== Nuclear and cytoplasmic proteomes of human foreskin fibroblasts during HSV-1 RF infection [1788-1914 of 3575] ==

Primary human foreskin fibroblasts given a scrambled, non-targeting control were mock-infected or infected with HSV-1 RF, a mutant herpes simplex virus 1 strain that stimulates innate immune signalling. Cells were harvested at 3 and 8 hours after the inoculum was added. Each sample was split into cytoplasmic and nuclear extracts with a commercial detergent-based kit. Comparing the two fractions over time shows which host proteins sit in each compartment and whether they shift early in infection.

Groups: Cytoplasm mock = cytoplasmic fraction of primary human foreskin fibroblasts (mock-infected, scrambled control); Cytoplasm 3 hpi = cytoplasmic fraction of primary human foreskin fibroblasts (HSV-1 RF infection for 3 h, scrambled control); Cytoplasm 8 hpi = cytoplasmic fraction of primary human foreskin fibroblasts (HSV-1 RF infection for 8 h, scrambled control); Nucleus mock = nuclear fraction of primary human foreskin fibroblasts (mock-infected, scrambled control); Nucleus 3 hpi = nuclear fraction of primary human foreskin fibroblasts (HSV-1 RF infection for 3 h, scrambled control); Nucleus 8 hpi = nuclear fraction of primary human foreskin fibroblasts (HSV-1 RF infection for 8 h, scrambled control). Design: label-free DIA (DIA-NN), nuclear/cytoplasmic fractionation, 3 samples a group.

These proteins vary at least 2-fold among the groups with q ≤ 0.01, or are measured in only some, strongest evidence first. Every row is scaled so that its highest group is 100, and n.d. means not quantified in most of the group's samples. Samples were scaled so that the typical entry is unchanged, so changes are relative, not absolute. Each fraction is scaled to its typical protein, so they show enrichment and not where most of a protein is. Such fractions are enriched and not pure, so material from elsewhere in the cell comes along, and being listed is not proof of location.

{"Gene": "IGF2BP2", "Cytoplasm mock": 35, "Cytoplasm 3 hpi": 38, "Cytoplasm 8 hpi": 33, "Nucleus mock": 55, "Nucleus 3 hpi": 55, "Nucleus 8 hpi": 100}
{"Gene": "CPPED1", "Cytoplasm mock": 100, "Cytoplasm 3 hpi": 99, "Cytoplasm 8 hpi": 93, "Nucleus mock": "n.d.", "Nucleus 3 hpi": "n.d.", "Nucleus 8 hpi": 21}
{"Gene": "NUCB1", "Cytoplasm mock": 95, "Cytoplasm 3 hpi": 100, "Cytoplasm 8 hpi": 76, "Nucleus mock": 34, "Nucleus 3 hpi": 20, "Nucleus 8 hpi": 22}
{"Gene": "ZDHHC17", "Cytoplasm mock": 23, "Cytoplasm 3 hpi": 29, "Cytoplasm 8 hpi": 34, "Nucleus mock": 100, "Nucleus 3 hpi": 87, "Nucleus 8 hpi": 95}
{"Gene": "CHSY1", "Cytoplasm mock": 10, "Cytoplasm 3 hpi": "n.d.", "Cytoplasm 8 hpi": "n.d.", "Nucleus mock": 97, "Nucleus 3 hpi": 100, "Nucleus 8 hpi": 74}
{"Gene": "SFN", "Cytoplasm mock": 100, "Cytoplasm 3 hpi": 61, "Cytoplasm 8 hpi": 76, "Nucleus mock": 20, "Nucleus 3 hpi": "n.d.", "Nucleus 8 hpi": 17}
{"Gene": "ARF5", "Cytoplasm mock": 100, "Cytoplasm 3 hpi": 97, "Cytoplasm 8 hpi": 81, "Nucleus mock": 29, "Nucleus 3 hpi": 22, "Nucleus 8 hpi": 22}
{"Gene": "HGSNAT", "Cytoplasm mock": 33, "Cytoplasm 3 hpi": 35, "Cytoplasm 8 hpi": 37, "Nucleus mock": 98, "Nucleus 3 hpi": 98, "Nucleus 8 hpi": 100}
{"Gene": "CCDC71L", "Cytoplasm mock": 86, "Cytoplasm 3 hpi": 100, "Cytoplasm 8 hpi": 80, "Nucleus mock": 37, "Nucleus 3 hpi": 31, "Nucleus 8 hpi": 21}
{"Gene": "SNRNP70", "Cytoplasm mock": 28, "Cytoplasm 3 hpi": 22, "Cytoplasm 8 hpi": 36, "Nucleus mock": 100, "Nucleus 3 hpi": 82, "Nucleus 8 hpi": 48}
{"Gene": "PMPCA", "Cytoplasm mock": 88, "Cytoplasm 3 hpi": 92, "Cytoplasm 8 hpi": 100, "Nucleus mock": 29, "Nucleus 3 hpi": 20, "Nucleus 8 hpi": "n.d."}
{"Gene": "WDR91", "Cytoplasm mock": 88, "Cytoplasm 3 hpi": 90, "Cytoplasm 8 hpi": 100, "Nucleus mock": "n.d.", "Nucleus 3 hpi": 22, "Nucleus 8 hpi": "n.d."}
{"Gene": "DDX42", "Cytoplasm mock": 32, "Cytoplasm 3 hpi": 32, "Cytoplasm 8 hpi": 37, "Nucleus mock": 90, "Nucleus 3 hpi": 100, "Nucleus 8 hpi": 46}
{"Gene": "ATP6AP2", "Cytoplasm mock": 23, "Cytoplasm 3 hpi": 20, "Cytoplasm 8 hpi": 21, "Nucleus mock": 89, "Nucleus 3 hpi": 100, "Nucleus 8 hpi": 81}
{"Gene": "CNP", "Cytoplasm mock": 100, "Cytoplasm 3 hpi": 95, "Cytoplasm 8 hpi": 93, "Nucleus mock": 33, "Nucleus 3 hpi": 33, "Nucleus 8 hpi": 29}
{"Gene": "RAP1B/RAP1A", "Cytoplasm mock": 89, "Cytoplasm 3 hpi": 67, "Cytoplasm 8 hpi": 100, "Nucleus mock": 25, "Nucleus 3 hpi": 31, "Nucleus 8 hpi": 34}
{"Gene": "GLCE", "Cytoplasm mock": 20, "Cytoplasm 3 hpi": "n.d.", "Cytoplasm 8 hpi": "n.d.", "Nucleus mock": 100, "Nucleus 3 hpi": 92, "Nucleus 8 hpi": 86}
{"Gene": "MRC2", "Cytoplasm mock": 100, "Cytoplasm 3 hpi": 79, "Cytoplasm 8 hpi": 83, "Nucleus mock": 33, "Nucleus 3 hpi": 22, "Nucleus 8 hpi": 24}
{"Gene": "RPS3", "Cytoplasm mock": 95, "Cytoplasm 3 hpi": 97, "Cytoplasm 8 hpi": 100, "Nucleus mock": 50, "Nucleus 3 hpi": 32, "Nucleus 8 hpi": 60}
{"Gene": "WASHC4", "Cytoplasm mock": 94, "Cytoplasm 3 hpi": 93, "Cytoplasm 8 hpi": 100, "Nucleus mock": 24, "Nucleus 3 hpi": 21, "Nucleus 8 hpi": 27}
{"Gene": "NCLN", "Cytoplasm mock": 95, "Cytoplasm 3 hpi": 89, "Cytoplasm 8 hpi": 100, "Nucleus mock": 33, "Nucleus 3 hpi": 33, "Nucleus 8 hpi": 49}
{"Gene": "TRIP6", "Cytoplasm mock": 88, "Cytoplasm 3 hpi": 100, "Cytoplasm 8 hpi": 90, "Nucleus mock": 19, "Nucleus 3 hpi": 26, "Nucleus 8 hpi": 41}
{"Gene": "PTGIS", "Cytoplasm mock": 98, "Cytoplasm 3 hpi": 91, "Cytoplasm 8 hpi": 100, "Nucleus mock": 19, "Nucleus 3 hpi": 21, "Nucleus 8 hpi": 35}
{"Gene": "FTH1", "Cytoplasm mock": 82, "Cytoplasm 3 hpi": 95, "Cytoplasm 8 hpi": 100, "Nucleus mock": 88, "Nucleus 3 hpi": 33, "Nucleus 8 hpi": 28}
{"Gene": "PSMD1", "Cytoplasm mock": 38, "Cytoplasm 3 hpi": 39, "Cytoplasm 8 hpi": 45, "Nucleus mock": 99, "Nucleus 3 hpi": 100, "Nucleus 8 hpi": 46}
{"Gene": "LMF2", "Cytoplasm mock": 91, "Cytoplasm 3 hpi": 89, "Cytoplasm 8 hpi": 100, "Nucleus mock": 27, "Nucleus 3 hpi": 23, "Nucleus 8 hpi": 34}
{"Gene": "RFC3", "Cytoplasm mock": 26, "Cytoplasm 3 hpi": 19, "Cytoplasm 8 hpi": 28, "Nucleus mock": 96, "Nucleus 3 hpi": 100, "Nucleus 8 hpi": 30}
{"Gene": "KIF5B", "Cytoplasm mock": 97, "Cytoplasm 3 hpi": 100, "Cytoplasm 8 hpi": 100, "Nucleus mock": 32, "Nucleus 3 hpi": 33, "Nucleus 8 hpi": 35}
{"Gene": "ENAH", "Cytoplasm mock": 100, "Cytoplasm 3 hpi": 96, "Cytoplasm 8 hpi": 98, "Nucleus mock": 25, "Nucleus 3 hpi": 23, "Nucleus 8 hpi": 17}
{"Gene": "RING1", "Cytoplasm mock": 35, "Cytoplasm 3 hpi": 24, "Cytoplasm 8 hpi": 33, "Nucleus mock": 100, "Nucleus 3 hpi": 99, "Nucleus 8 hpi": 71}
{"Gene": "VAPA", "Cytoplasm mock": 33, "Cytoplasm 3 hpi": 35, "Cytoplasm 8 hpi": 33, "Nucleus mock": 76, "Nucleus 3 hpi": 75, "Nucleus 8 hpi": 100}
{"Gene": "CEP43", "Cytoplasm mock": 13, "Cytoplasm 3 hpi": 44, "Cytoplasm 8 hpi": "n.d.", "Nucleus mock": 95, "Nucleus 3 hpi": 85, "Nucleus 8 hpi": 100}
{"Gene": "HNRNPA0", "Cytoplasm mock": 35, "Cytoplasm 3 hpi": 33, "Cytoplasm 8 hpi": 38, "Nucleus mock": 92, "Nucleus 3 hpi": 100, "Nucleus 8 hpi": 93}
{"Gene": "UBTD1", "Cytoplasm mock": "n.d.", "Cytoplasm 3 hpi": 10, "Cytoplasm 8 hpi": "n.d.", "Nucleus mock": 78, "Nucleus 3 hpi": 100, "Nucleus 8 hpi": 78}
{"Gene": "INTS4", "Cytoplasm mock": "n.d.", "Cytoplasm 3 hpi": "n.d.", "Cytoplasm 8 hpi": 9, "Nucleus mock": 88, "Nucleus 3 hpi": 100, "Nucleus 8 hpi": 51}
{"Gene": "TMX4", "Cytoplasm mock": 27, "Cytoplasm 3 hpi": 29, "Cytoplasm 8 hpi": 28, "Nucleus mock": 99, "Nucleus 3 hpi": 97, "Nucleus 8 hpi": 100}
{"Gene": "TPX2", "Cytoplasm mock": 25, "Cytoplasm 3 hpi": 29, "Cytoplasm 8 hpi": 42, "Nucleus mock": 56, "Nucleus 3 hpi": 85, "Nucleus 8 hpi": 100}
{"Gene": "PSMF1", "Cytoplasm mock": 97, "Cytoplasm 3 hpi": 100, "Cytoplasm 8 hpi": 93, "Nucleus mock": "n.d.", "Nucleus 3 hpi": 24, "Nucleus 8 hpi": 24}
{"Gene": "SNX6", "Cytoplasm mock": 92, "Cytoplasm 3 hpi": 100, "Cytoplasm 8 hpi": 93, "Nucleus mock": "n.d.", "Nucleus 3 hpi": 24, "Nucleus 8 hpi": 17}
{"Gene": "BAG6", "Cytoplasm mock": 100, "Cytoplasm 3 hpi": 100, "Cytoplasm 8 hpi": 96, "Nucleus mock": 47, "Nucleus 3 hpi": 47, "Nucleus 8 hpi": 23}
{"Gene": "EIF4G2", "Cytoplasm mock": 100, "Cytoplasm 3 hpi": 97, "Cytoplasm 8 hpi": 100, "Nucleus mock": 48, "Nucleus 3 hpi": 32, "Nucleus 8 hpi": 48}
{"Gene": "HNRNPA3", "Cytoplasm mock": 35, "Cytoplasm 3 hpi": 31, "Cytoplasm 8 hpi": 36, "Nucleus mock": 87, "Nucleus 3 hpi": 96, "Nucleus 8 hpi": 100}
{"Gene": "COLGALT1", "Cytoplasm mock": 93, "Cytoplasm 3 hpi": 100, "Cytoplasm 8 hpi": 97, "Nucleus mock": 44, "Nucleus 3 hpi": 28, "Nucleus 8 hpi": 46}
{"Gene": "DAPK3", "Cytoplasm mock": 38, "Cytoplasm 3 hpi": 34, "Cytoplasm 8 hpi": 33, "Nucleus mock": 37, "Nucleus 3 hpi": 88, "Nucleus 8 hpi": 100}
{"Gene": "AHNAK", "Cytoplasm mock": 28, "Cytoplasm 3 hpi": 33, "Cytoplasm 8 hpi": 23, "Nucleus mock": 51, "Nucleus 3 hpi": 45, "Nucleus 8 hpi": 100}
{"Gene": "FYCO1", "Cytoplasm mock": 97, "Cytoplasm 3 hpi": 100, "Cytoplasm 8 hpi": 97, "Nucleus mock": 23, "Nucleus 3 hpi": 21, "Nucleus 8 hpi": 43}
{"Gene": "GTF3C1", "Cytoplasm mock": 22, "Cytoplasm 3 hpi": 18, "Cytoplasm 8 hpi": "n.d.", "Nucleus mock": 97, "Nucleus 3 hpi": 100, "Nucleus 8 hpi": 77}
{"Gene": "APOBEC3C", "Cytoplasm mock": 22, "Cytoplasm 3 hpi": 18, "Cytoplasm 8 hpi": 23, "Nucleus mock": 86, "Nucleus 3 hpi": 100, "Nucleus 8 hpi": 91}
{"Gene": "GJC1", "Cytoplasm mock": 15, "Cytoplasm 3 hpi": "n.d.", "Cytoplasm 8 hpi": "n.d.", "Nucleus mock": 100, "Nucleus 3 hpi": 99, "Nucleus 8 hpi": 42}
{"Gene": "RAB18", "Cytoplasm mock": 96, "Cytoplasm 3 hpi": 97, "Cytoplasm 8 hpi": 100, "Nucleus mock": 34, "Nucleus 3 hpi": 30, "Nucleus 8 hpi": 36}
{"Gene": "ATG3", "Cytoplasm mock": 88, "Cytoplasm 3 hpi": 100, "Cytoplasm 8 hpi": 86, "Nucleus mock": 22, "Nucleus 3 hpi": 34, "Nucleus 8 hpi": 36}
{"Gene": "PPIL2", "Cytoplasm mock": 23, "Cytoplasm 3 hpi": 12, "Cytoplasm 8 hpi": 24, "Nucleus mock": 100, "Nucleus 3 hpi": 93, "Nucleus 8 hpi": 31}
{"Gene": "MYL6B", "Cytoplasm mock": 19, "Cytoplasm 3 hpi": 29, "Cytoplasm 8 hpi": 25, "Nucleus mock": 100, "Nucleus 3 hpi": 83, "Nucleus 8 hpi": 32}
{"Gene": "DDX46", "Cytoplasm mock": 30, "Cytoplasm 3 hpi": 17, "Cytoplasm 8 hpi": 31, "Nucleus mock": 100, "Nucleus 3 hpi": 98, "Nucleus 8 hpi": 38}
{"Gene": "TRIM24", "Cytoplasm mock": "n.d.", "Cytoplasm 3 hpi": "n.d.", "Cytoplasm 8 hpi": 11, "Nucleus mock": 84, "Nucleus 3 hpi": 100, "Nucleus 8 hpi": 40}
{"Gene": "TIMM44", "Cytoplasm mock": 93, "Cytoplasm 3 hpi": 100, "Cytoplasm 8 hpi": 96, "Nucleus mock": 30, "Nucleus 3 hpi": "n.d.", "Nucleus 8 hpi": "n.d."}
{"Gene": "CYB5B", "Cytoplasm mock": 81, "Cytoplasm 3 hpi": 99, "Cytoplasm 8 hpi": 100, "Nucleus mock": 28, "Nucleus 3 hpi": 23, "Nucleus 8 hpi": 32}
{"Gene": "MRPL4", "Cytoplasm mock": 99, "Cytoplasm 3 hpi": 100, "Cytoplasm 8 hpi": 98, "Nucleus mock": 41, "Nucleus 3 hpi": "n.d.", "Nucleus 8 hpi": 11}
{"Gene": "FSTL1", "Cytoplasm mock": 100, "Cytoplasm 3 hpi": 63, "Cytoplasm 8 hpi": 17, "Nucleus mock": "n.d.", "Nucleus 3 hpi": "n.d.", "Nucleus 8 hpi": "n.d."}
{"Gene": "DENR", "Cytoplasm mock": 88, "Cytoplasm 3 hpi": 100, "Cytoplasm 8 hpi": 83, "Nucleus mock": 17, "Nucleus 3 hpi": "n.d.", "Nucleus 8 hpi": 34}
{"Gene": "GLOD4", "Cytoplasm mock": 94, "Cytoplasm 3 hpi": 100, "Cytoplasm 8 hpi": 97, "Nucleus mock": 18, "Nucleus 3 hpi": "n.d.", "Nucleus 8 hpi": "n.d."}
{"Gene": "IDH3A", "Cytoplasm mock": 100, "Cytoplasm 3 hpi": 97, "Cytoplasm 8 hpi": 100, "Nucleus mock": 9, "Nucleus 3 hpi": 9, "Nucleus 8 hpi": 8}
{"Gene": "UBR4", "Cytoplasm mock": 100, "Cytoplasm 3 hpi": 97, "Cytoplasm 8 hpi": 100, "Nucleus mock": 21, "Nucleus 3 hpi": 24, "Nucleus 8 hpi": 24}
{"Gene": "TRIP11", "Cytoplasm mock": 27, "Cytoplasm 3 hpi": 30, "Cytoplasm 8 hpi": 20, "Nucleus mock": "n.d.", "Nucleus 3 hpi": 100, "Nucleus 8 hpi": "n.d."}
{"Gene": "PABPC4", "Cytoplasm mock": 43, "Cytoplasm 3 hpi": 41, "Cytoplasm 8 hpi": 39, "Nucleus mock": 34, "Nucleus 3 hpi": 57, "Nucleus 8 hpi": 100}
{"Gene": "PCM1", "Cytoplasm mock": 31, "Cytoplasm 3 hpi": 27, "Cytoplasm 8 hpi": 30, "Nucleus mock": 100, "Nucleus 3 hpi": 65, "Nucleus 8 hpi": 46}
{"Gene": "ALDH9A1", "Cytoplasm mock": 100, "Cytoplasm 3 hpi": 98, "Cytoplasm 8 hpi": 100, "Nucleus mock": 16, "Nucleus 3 hpi": 15, "Nucleus 8 hpi": 23}
{"Gene": "CDC16", "Cytoplasm mock": 22, "Cytoplasm 3 hpi": 25, "Cytoplasm 8 hpi": 25, "Nucleus mock": 100, "Nucleus 3 hpi": 96, "Nucleus 8 hpi": 46}
{"Gene": "COL4A2", "Cytoplasm mock": 40, "Cytoplasm 3 hpi": 24, "Cytoplasm 8 hpi": 100, "Nucleus mock": 21, "Nucleus 3 hpi": "n.d.", "Nucleus 8 hpi": "n.d."}
{"Gene": "SEPTIN6/SEPTIN11", "Cytoplasm mock": 85, "Cytoplasm 3 hpi": 100, "Cytoplasm 8 hpi": 65, "Nucleus mock": 22, "Nucleus 3 hpi": 17, "Nucleus 8 hpi": 28}
{"Gene": "SLC30A6", "Cytoplasm mock": 17, "Cytoplasm 3 hpi": "n.d.", "Cytoplasm 8 hpi": 35, "Nucleus mock": 100, "Nucleus 3 hpi": 83, "Nucleus 8 hpi": 65}
{"Gene": "CETN2", "Cytoplasm mock": 37, "Cytoplasm 3 hpi": 30, "Cytoplasm 8 hpi": 23, "Nucleus mock": 96, "Nucleus 3 hpi": 84, "Nucleus 8 hpi": 100}
{"Gene": "KARS1", "Cytoplasm mock": 99, "Cytoplasm 3 hpi": 100, "Cytoplasm 8 hpi": 99, "Nucleus mock": 39, "Nucleus 3 hpi": 31, "Nucleus 8 hpi": 40}
{"Gene": "MRPL3", "Cytoplasm mock": 98, "Cytoplasm 3 hpi": 100, "Cytoplasm 8 hpi": 95, "Nucleus mock": 37, "Nucleus 3 hpi": 28, "Nucleus 8 hpi": "n.d."}
{"Gene": "PLEKHG2", "Cytoplasm mock": 20, "Cytoplasm 3 hpi": 22, "Cytoplasm 8 hpi": 16, "Nucleus mock": "n.d.", "Nucleus 3 hpi": "n.d.", "Nucleus 8 hpi": 100}
{"Gene": "NEBL", "Cytoplasm mock": 5, "Cytoplasm 3 hpi": 5, "Cytoplasm 8 hpi": 5, "Nucleus mock": 76, "Nucleus 3 hpi": 100, "Nucleus 8 hpi": 6}
{"Gene": "RHEB", "Cytoplasm mock": 96, "Cytoplasm 3 hpi": 100, "Cytoplasm 8 hpi": 81, "Nucleus mock": 23, "Nucleus 3 hpi": 24, "Nucleus 8 hpi": 27}
{"Gene": "TOMM20", "Cytoplasm mock": 21, "Cytoplasm 3 hpi": 20, "Cytoplasm 8 hpi": 25, "Nucleus mock": 65, "Nucleus 3 hpi": 75, "Nucleus 8 hpi": 100}
{"Gene": "TFIP11", "Cytoplasm mock": 23, "Cytoplasm 3 hpi": 29, "Cytoplasm 8 hpi": 29, "Nucleus mock": 80, "Nucleus 3 hpi": 100, "Nucleus 8 hpi": 69}
{"Gene": "CD9", "Cytoplasm mock": 100, "Cytoplasm 3 hpi": 85, "Cytoplasm 8 hpi": 90, "Nucleus mock": 26, "Nucleus 3 hpi": 25, "Nucleus 8 hpi": 24}
{"Gene": "NIBAN1", "Cytoplasm mock": 92, "Cytoplasm 3 hpi": 90, "Cytoplasm 8 hpi": 100, "Nucleus mock": 36, "Nucleus 3 hpi": 30, "Nucleus 8 hpi": 25}
{"Gene": "MORC2", "Cytoplasm mock": 24, "Cytoplasm 3 hpi": 20, "Cytoplasm 8 hpi": 16, "Nucleus mock": 42, "Nucleus 3 hpi": 53, "Nucleus 8 hpi": 100}
{"Gene": "BAX", "Cytoplasm mock": 100, "Cytoplasm 3 hpi": 90, "Cytoplasm 8 hpi": 92, "Nucleus mock": 22, "Nucleus 3 hpi": 25, "Nucleus 8 hpi": 35}
{"Gene": "CEP192", "Cytoplasm mock": 19, "Cytoplasm 3 hpi": "n.d.", "Cytoplasm 8 hpi": 21, "Nucleus mock": 80, "Nucleus 3 hpi": 100, "Nucleus 8 hpi": 94}
{"Gene": "COL5A1", "Cytoplasm mock": 70, "Cytoplasm 3 hpi": 50, "Cytoplasm 8 hpi": 28, "Nucleus mock": 100, "Nucleus 3 hpi": 46, "Nucleus 8 hpi": 54}
{"Gene": "CNNM3", "Cytoplasm mock": 16, "Cytoplasm 3 hpi": "n.d.", "Cytoplasm 8 hpi": "n.d.", "Nucleus mock": 88, "Nucleus 3 hpi": 100, "Nucleus 8 hpi": 96}
{"Gene": "MAP1S", "Cytoplasm mock": 86, "Cytoplasm 3 hpi": 100, "Cytoplasm 8 hpi": 92, "Nucleus mock": 13, "Nucleus 3 hpi": "n.d.", "Nucleus 8 hpi": "n.d."}
{"Gene": "ELMO2", "Cytoplasm mock": 100, "Cytoplasm 3 hpi": 100, "Cytoplasm 8 hpi": 100, "Nucleus mock": 11, "Nucleus 3 hpi": 9, "Nucleus 8 hpi": "n.d."}
{"Gene": "CNEP1R1", "Cytoplasm mock": 18, "Cytoplasm 3 hpi": 25, "Cytoplasm 8 hpi": 31, "Nucleus mock": 95, "Nucleus 3 hpi": 100, "Nucleus 8 hpi": 68}
{"Gene": "ALDH2", "Cytoplasm mock": 94, "Cytoplasm 3 hpi": 95, "Cytoplasm 8 hpi": 100, "Nucleus mock": 18, "Nucleus 3 hpi": "n.d.", "Nucleus 8 hpi": 25}
{"Gene": "JUN", "Cytoplasm mock": 76, "Cytoplasm 3 hpi": 100, "Cytoplasm 8 hpi": 82, "Nucleus mock": 20, "Nucleus 3 hpi": 31, "Nucleus 8 hpi": 49}
{"Gene": "MRGBP", "Cytoplasm mock": "n.d.", "Cytoplasm 3 hpi": 23, "Cytoplasm 8 hpi": 16, "Nucleus mock": 84, "Nucleus 3 hpi": 100, "Nucleus 8 hpi": 59}
{"Gene": "TMEM109", "Cytoplasm mock": 100, "Cytoplasm 3 hpi": 94, "Cytoplasm 8 hpi": 97, "Nucleus mock": 34, "Nucleus 3 hpi": 28, "Nucleus 8 hpi": 39}
{"Gene": "ELOB", "Cytoplasm mock": 95, "Cytoplasm 3 hpi": 100, "Cytoplasm 8 hpi": 92, "Nucleus mock": 30, "Nucleus 3 hpi": 34, "Nucleus 8 hpi": 31}
{"Gene": "PCYT2", "Cytoplasm mock": 96, "Cytoplasm 3 hpi": 98, "Cytoplasm 8 hpi": 100, "Nucleus mock": "n.d.", "Nucleus 3 hpi": "n.d.", "Nucleus 8 hpi": 26}
{"Gene": "ALCAM", "Cytoplasm mock": 100, "Cytoplasm 3 hpi": 94, "Cytoplasm 8 hpi": 92, "Nucleus mock": 26, "Nucleus 3 hpi": "n.d.", "Nucleus 8 hpi": 19}
{"Gene": "PALM", "Cytoplasm mock": "n.d.", "Cytoplasm 3 hpi": 8, "Cytoplasm 8 hpi": "n.d.", "Nucleus mock": 49, "Nucleus 3 hpi": 78, "Nucleus 8 hpi": 100}
{"Gene": "MRPS23", "Cytoplasm mock": 95, "Cytoplasm 3 hpi": 100, "Cytoplasm 8 hpi": 86, "Nucleus mock": 21, "Nucleus 3 hpi": "n.d.", "Nucleus 8 hpi": 19}
{"Gene": "HM13", "Cytoplasm mock": 100, "Cytoplasm 3 hpi": 94, "Cytoplasm 8 hpi": 100, "Nucleus mock": 37, "Nucleus 3 hpi": 30, "Nucleus 8 hpi": 40}
{"Gene": "SNX17", "Cytoplasm mock": 97, "Cytoplasm 3 hpi": 100, "Cytoplasm 8 hpi": 91, "Nucleus mock": 33, "Nucleus 3 hpi": 37, "Nucleus 8 hpi": 33}
{"Gene": "PEX13", "Cytoplasm mock": 36, "Cytoplasm 3 hpi": 19, "Cytoplasm 8 hpi": 23, "Nucleus mock": 100, "Nucleus 3 hpi": 93, "Nucleus 8 hpi": 91}
{"Gene": "Q6ZSR9", "Cytoplasm mock": 95, "Cytoplasm 3 hpi": 96, "Cytoplasm 8 hpi": 100, "Nucleus mock": 30, "Nucleus 3 hpi": 36, "Nucleus 8 hpi": 52}
{"Gene": "TANGO6", "Cytoplasm mock": 20, "Cytoplasm 3 hpi": 10, "Cytoplasm 8 hpi": 19, "Nucleus mock": 100, "Nucleus 3 hpi": "n.d.", "Nucleus 8 hpi": "n.d."}
{"Gene": "ZHX2", "Cytoplasm mock": 17, "Cytoplasm 3 hpi": 20, "Cytoplasm 8 hpi": "n.d.", "Nucleus mock": 100, "Nucleus 3 hpi": 99, "Nucleus 8 hpi": "n.d."}
{"Gene": "PRR14", "Cytoplasm mock": 7, "Cytoplasm 3 hpi": "n.d.", "Cytoplasm 8 hpi": "n.d.", "Nucleus mock": 90, "Nucleus 3 hpi": 100, "Nucleus 8 hpi": 30}
{"Gene": "CDIPT", "Cytoplasm mock": 91, "Cytoplasm 3 hpi": 80, "Cytoplasm 8 hpi": 100, "Nucleus mock": 26, "Nucleus 3 hpi": 24, "Nucleus 8 hpi": 35}
{"Gene": "SWAP70", "Cytoplasm mock": 89, "Cytoplasm 3 hpi": 95, "Cytoplasm 8 hpi": 100, "Nucleus mock": 24, "Nucleus 3 hpi": 30, "Nucleus 8 hpi": 36}
{"Gene": "SPARC", "Cytoplasm mock": 100, "Cytoplasm 3 hpi": 35, "Cytoplasm 8 hpi": 9, "Nucleus mock": 10, "Nucleus 3 hpi": 10, "Nucleus 8 hpi": "n.d."}
{"Gene": "RHOG", "Cytoplasm mock": 92, "Cytoplasm 3 hpi": 97, "Cytoplasm 8 hpi": 100, "Nucleus mock": 28, "Nucleus 3 hpi": 28, "Nucleus 8 hpi": 39}
{"Gene": "SSBP1", "Cytoplasm mock": 65, "Cytoplasm 3 hpi": 68, "Cytoplasm 8 hpi": 75, "Nucleus mock": 100, "Nucleus 3 hpi": 90, "Nucleus 8 hpi": 32}
{"Gene": "DYNLT1", "Cytoplasm mock": 81, "Cytoplasm 3 hpi": 100, "Cytoplasm 8 hpi": 96, "Nucleus mock": 30, "Nucleus 3 hpi": 30, "Nucleus 8 hpi": 21}
{"Gene": "YAP1", "Cytoplasm mock": 96, "Cytoplasm 3 hpi": 82, "Cytoplasm 8 hpi": 100, "Nucleus mock": 19, "Nucleus 3 hpi": "n.d.", "Nucleus 8 hpi": 24}
{"Gene": "SRSF6", "Cytoplasm mock": 31, "Cytoplasm 3 hpi": 29, "Cytoplasm 8 hpi": 39, "Nucleus mock": 82, "Nucleus 3 hpi": 88, "Nucleus 8 hpi": 100}
{"Gene": "COPS4", "Cytoplasm mock": 97, "Cytoplasm 3 hpi": 98, "Cytoplasm 8 hpi": 100, "Nucleus mock": 48, "Nucleus 3 hpi": 34, "Nucleus 8 hpi": 33}
{"Gene": "GULP1", "Cytoplasm mock": 24, "Cytoplasm 3 hpi": 29, "Cytoplasm 8 hpi": "n.d.", "Nucleus mock": 100, "Nucleus 3 hpi": 82, "Nucleus 8 hpi": 87}
{"Gene": "ZEB2", "Cytoplasm mock": 25, "Cytoplasm 3 hpi": 16, "Cytoplasm 8 hpi": 20, "Nucleus mock": 81, "Nucleus 3 hpi": 100, "Nucleus 8 hpi": 31}
{"Gene": "LARP1B/LARP1", "Cytoplasm mock": 100, "Cytoplasm 3 hpi": 89, "Cytoplasm 8 hpi": 85, "Nucleus mock": 55, "Nucleus 3 hpi": 21, "Nucleus 8 hpi": 65}
{"Gene": "NCOR1", "Cytoplasm mock": 19, "Cytoplasm 3 hpi": "n.d.", "Cytoplasm 8 hpi": 17, "Nucleus mock": 94, "Nucleus 3 hpi": 100, "Nucleus 8 hpi": 39}
{"Gene": "AK5", "Cytoplasm mock": 99, "Cytoplasm 3 hpi": 100, "Cytoplasm 8 hpi": 90, "Nucleus mock": 33, "Nucleus 3 hpi": 28, "Nucleus 8 hpi": 33}
{"Gene": "ATP9A", "Cytoplasm mock": 35, "Cytoplasm 3 hpi": 32, "Cytoplasm 8 hpi": 34, "Nucleus mock": 91, "Nucleus 3 hpi": 82, "Nucleus 8 hpi": 100}
{"Gene": "ASCC2", "Cytoplasm mock": 96, "Cytoplasm 3 hpi": 94, "Cytoplasm 8 hpi": 100, "Nucleus mock": 30, "Nucleus 3 hpi": 16, "Nucleus 8 hpi": 59}
{"Gene": "LEO1", "Cytoplasm mock": 22, "Cytoplasm 3 hpi": 21, "Cytoplasm 8 hpi": 24, "Nucleus mock": 99, "Nucleus 3 hpi": 100, "Nucleus 8 hpi": 36}
{"Gene": "TRMT10C", "Cytoplasm mock": 100, "Cytoplasm 3 hpi": 98, "Cytoplasm 8 hpi": 95, "Nucleus mock": 39, "Nucleus 3 hpi": 11, "Nucleus 8 hpi": 32}
{"Gene": "PSMC5", "Cytoplasm mock": 33, "Cytoplasm 3 hpi": 37, "Cytoplasm 8 hpi": 36, "Nucleus mock": 100, "Nucleus 3 hpi": 98, "Nucleus 8 hpi": 41}
{"Gene": "PAPSS1", "Cytoplasm mock": 98, "Cytoplasm 3 hpi": 100, "Cytoplasm 8 hpi": 92, "Nucleus mock": "n.d.", "Nucleus 3 hpi": 24, "Nucleus 8 hpi": "n.d."}
{"Gene": "SOAT1", "Cytoplasm mock": 33, "Cytoplasm 3 hpi": 27, "Cytoplasm 8 hpi": 34, "Nucleus mock": 97, "Nucleus 3 hpi": 100, "Nucleus 8 hpi": 96}
{"Gene": "DCN", "Cytoplasm mock": 100, "Cytoplasm 3 hpi": 16, "Cytoplasm 8 hpi": "n.d.", "Nucleus mock": "n.d.", "Nucleus 3 hpi": "n.d.", "Nucleus 8 hpi": "n.d."}